**Metabolic enzyme levels in human TIG-3 fibroblasts across immortalization and Myc or RAS transformation (targeted panel 1)**

Normal human TIG-3 diploid lung fibroblasts were compared with a derived line immortalized by hTERT plus SV40 large and small T antigens, and with two lines transformed from it by adding c-Myc or oncogenic H-RAS G12V. Metabolic enzymes were measured by targeted multiple reaction monitoring, with each peptide's signal taken relative to a spiked heavy-isotope-labelled recombinant protein standard. SV40 T antigens inactivate p53 and RB, c-Myc drives genes for growth and nucleotide synthesis, and RAS G12V is a constitutively active GTPase.

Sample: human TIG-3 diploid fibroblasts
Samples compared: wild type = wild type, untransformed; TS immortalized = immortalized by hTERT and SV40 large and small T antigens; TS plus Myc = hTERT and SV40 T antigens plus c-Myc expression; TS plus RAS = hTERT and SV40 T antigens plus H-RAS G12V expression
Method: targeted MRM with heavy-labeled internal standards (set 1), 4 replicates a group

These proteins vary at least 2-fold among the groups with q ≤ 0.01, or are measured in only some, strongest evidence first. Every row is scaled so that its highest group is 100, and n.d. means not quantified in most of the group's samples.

Gene	Description	wild type	TS immortalized	TS plus Myc	TS plus RAS
DUT	Deoxyuridine 5'-triphosphate nucleotidohydrolase, mitochondrial	28	68	100	63
ALDH3A2	Aldehyde dehydrogenase family 3 member A2	23	73	100	83
AHCY	Adenosylhomocysteinase	49	74	100	61
ACAA2	3-ketoacyl-CoA thiolase, mitochondrial	100	57	48	46
MTHFD1	C-1-tetrahydrofolate synthase, cytoplasmic	48	90	100	78
SETD2	Histone-lysine N-methyltransferase SETD2	26	28	100	n.d.
AK1	Adenylate kinase isoenzyme 1	100	84	49	66

Deoxyuridine triphosphatase (DUT), adenosylhomocysteinase (AHCY) and the folate enzyme MTHFD1 peak in the Myc line, which fits Myc's known stimulation of nucleotide and one-carbon metabolism. The mitochondrial beta-oxidation thiolase ACAA2 and adenylate kinase AK1 are highest in the untransformed fibroblasts. This panel targets only a few dozen enzymes, so it is not a survey of the whole proteome.